Human monocyte-derived dendritic cells before and after 1 and 4 hours of LPS stimulation

Dendritic cells were differentiated in culture from human blood monocytes, then left unstimulated or exposed to bacterial lipopolysaccharide (LPS) for 1 or 4 hours. LPS activates Toll-like receptor 4, which drives NF-κB and interferon signalling and starts dendritic cell maturation, the process that readies the cells to migrate to lymph nodes. The study looked at how this activation changes nuclear shape and migration through 3D matrix.

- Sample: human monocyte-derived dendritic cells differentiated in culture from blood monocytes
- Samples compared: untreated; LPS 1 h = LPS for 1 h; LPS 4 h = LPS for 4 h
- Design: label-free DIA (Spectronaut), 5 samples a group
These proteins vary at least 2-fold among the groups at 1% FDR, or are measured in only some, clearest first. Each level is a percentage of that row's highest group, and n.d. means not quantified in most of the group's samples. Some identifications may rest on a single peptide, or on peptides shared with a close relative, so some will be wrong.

- IL1B Interleukin-1 beta  untreated = <1, LPS 1 h = 7, LPS 4 h = 100
- IFIT1 Antiviral innate immune response effector IFIT1  untreated = 9, LPS 1 h = 7, LPS 4 h = 100
- CCL3 C-C motif chemokine 3  untreated = 12, LPS 1 h = 75, LPS 4 h = 100
- IL1A Interleukin-1 alpha  untreated = 7, LPS 1 h = 11, LPS 4 h = 100
- TXNIP Thioredoxin-interacting protein  untreated = 100, LPS 1 h = 38, LPS 4 h = 20
- CSF1 Macrophage colony-stimulating factor 1  untreated = 34, LPS 1 h = 32, LPS 4 h = 100
- IFIT3 Interferon-induced protein with tetratricopeptide repeats 3  untreated = 15, LPS 1 h = 15, LPS 4 h = 100
- TNFAIP2 Tumor necrosis factor alpha-induced protein 2  untreated = 39, LPS 1 h = 38, LPS 4 h = 100
- CTSZ Cathepsin Z  untreated = 35, LPS 1 h = 100, LPS 4 h = 33
- TNFAIP3 Tumor necrosis factor alpha-induced protein 3  untreated = 21, LPS 1 h = 49, LPS 4 h = 100
- PLAUR Urokinase plasminogen activator surface receptor  untreated = 26, LPS 1 h = 100, LPS 4 h = 31
- TREM2 Triggering receptor expressed on myeloid cells 2  untreated = 100, LPS 1 h = 46, LPS 4 h = 36
- CD40 Tumor necrosis factor receptor superfamily member 5  untreated = 27, LPS 1 h = 100, LPS 4 h = 60
- NPC2 NPC intracellular cholesterol transporter 2  untreated = 23, LPS 1 h = 100, LPS 4 h = 21
- CD83 CD83 antigen  untreated = 33, LPS 1 h = 47, LPS 4 h = 100
- IL1RL1 Interleukin-1 receptor-like 1  untreated = 100, LPS 1 h = 31, LPS 4 h = 82
- ISG15 Ubiquitin-like protein ISG15  untreated = 32, LPS 1 h = 30, LPS 4 h = 100
- PTGS2 Prostaglandin G/H synthase 2  untreated = 36, LPS 1 h = 23, LPS 4 h = 100
- ETV3 ETS translocation variant 3  untreated = 36, LPS 1 h = 50, LPS 4 h = 100
- CDA Cytidine deaminase  untreated = 46, LPS 1 h = 100, LPS 4 h = 66
- CSF1R Macrophage colony-stimulating factor 1 receptor  untreated = 100, LPS 1 h = 45, LPS 4 h = 28
- CNBP CCHC-type zinc finger nucleic acid binding protein  untreated = 32, LPS 1 h = 100, LPS 4 h = 48
- PLAU Urokinase-type plasminogen activator  untreated = 42, LPS 1 h = 43, LPS 4 h = 100
- CFLAR CASP8 and FADD-like apoptosis regulator  untreated = 39, LPS 1 h = 43, LPS 4 h = 100
- JUNB Transcription factor JunB  untreated = 42, LPS 1 h = 69, LPS 4 h = 100
- NFKBIA NF-kappa-B inhibitor alpha  untreated = 44, LPS 1 h = 41, LPS 4 h = 100
- ZFP36L1 mRNA decay activator protein ZFP36L1  untreated = 32, LPS 1 h = 61, LPS 4 h = 100
- ICAM1 Intercellular adhesion molecule 1  untreated = 46, LPS 1 h = 48, LPS 4 h = 100
- IRF1 Interferon regulatory factor 1  untreated = 47, LPS 1 h = 49, LPS 4 h = 100
- RNF126 E3 ubiquitin-protein ligase RNF126  untreated = 42, LPS 1 h = 100, LPS 4 h = 54
- CCR1 C-C chemokine receptor type 1  untreated = 100, LPS 1 h = 76, LPS 4 h = 42
- JUN Transcription factor Jun  untreated = 48, LPS 1 h = 98, LPS 4 h = 100
- MARCKSL1 MARCKS-related protein  untreated = 31, LPS 1 h = 77, LPS 4 h = 100
- DHRS2 Dehydrogenase/reductase SDR family member 2, mitochondrial  untreated = 100, LPS 1 h = 28, LPS 4 h = 96
- VKORC1 Vitamin K epoxide reductase complex subunit 1  untreated = 46, LPS 1 h = 100, LPS 4 h = 69
- KLF13 Krueppel-like factor 13  untreated = 100, LPS 1 h = 91, LPS 4 h = 46
- SLAMF7 SLAM family member 7  untreated = 40, LPS 1 h = 42, LPS 4 h = 100
- RRP1 Ribosomal RNA processing protein 1 homolog A  untreated = 100, LPS 1 h = 85, LPS 4 h = 45
- FGL2 Fibroleukin  untreated = 100, LPS 1 h = 73, LPS 4 h = 47
- GNG10 Guanine nucleotide-binding protein G(I)/G(S)/G(O) subunit gamma-10  untreated = 100, LPS 1 h = 32, LPS 4 h = 90
- RPL37A Large ribosomal subunit protein eL43  untreated = 43, LPS 1 h = 100, LPS 4 h = 65
- NFKB2 Nuclear factor NF-kappa-B p100 subunit  untreated = 49, LPS 1 h = 50, LPS 4 h = 100
- HOMER3 Homer protein homolog 3  untreated = 100, LPS 1 h = 43, LPS 4 h = 65
- LIMS1 LIM and senescent cell antigen-like-containing domain protein 1  untreated = 48, LPS 1 h = 100, LPS 4 h = 59
- COX7C Cytochrome c oxidase subunit 7C, mitochondrial  untreated = 100, LPS 1 h = 37, LPS 4 h = 80
- CCL22 C-C motif chemokine 22  untreated = 38, LPS 1 h = 100, LPS 4 h = 39
- ISG20 Interferon-stimulated gene 20 kDa protein  untreated = 44, LPS 1 h = 50, LPS 4 h = 100
- TNIP1 TNFAIP3-interacting protein 1  untreated = 56, LPS 1 h = 43, LPS 4 h = 100
- NFKBIB NF-kappa-B inhibitor beta  untreated = 100, LPS 1 h = 45, LPS 4 h = 51
- APLP2 Amyloid beta precursor like protein 2  untreated = 47, LPS 1 h = 100, LPS 4 h = 47
- MAP3K8 Mitogen-activated protein kinase kinase kinase 8  untreated = 71, LPS 1 h = 50, LPS 4 h = 100
- CD81 CD81 antigen  untreated = 43, LPS 1 h = 100, LPS 4 h = 43
- TRAF1 TNF receptor-associated factor 1  untreated = 49, LPS 1 h = 51, LPS 4 h = 100
- PSAP Prosaposin  untreated = 49, LPS 1 h = 100, LPS 4 h = 46
- CHCHD7 Coiled-coil-helix-coiled-coil-helix domain-containing protein 7  untreated = 50, LPS 1 h = 100, LPS 4 h = 50
- CLC Galectin-10  untreated = 76, LPS 1 h = 100, LPS 4 h = 48

The proteins peaking at 4 hours are classic LPS response products. They include the cytokines IL1B, IL1A and CCL3, the NF-κB targets NFKBIA, TNFAIP3 and PTGS2, the interferon-stimulated IFIT1, IFIT3 and ISG15, and the maturation marker CD83. TXNIP and CSF1R are highest in unstimulated cells and fall with time, whereas a few lysosomal proteins that peak only at 1 hour (CTSZ, NPC2) do not follow a clear trend and deserve caution.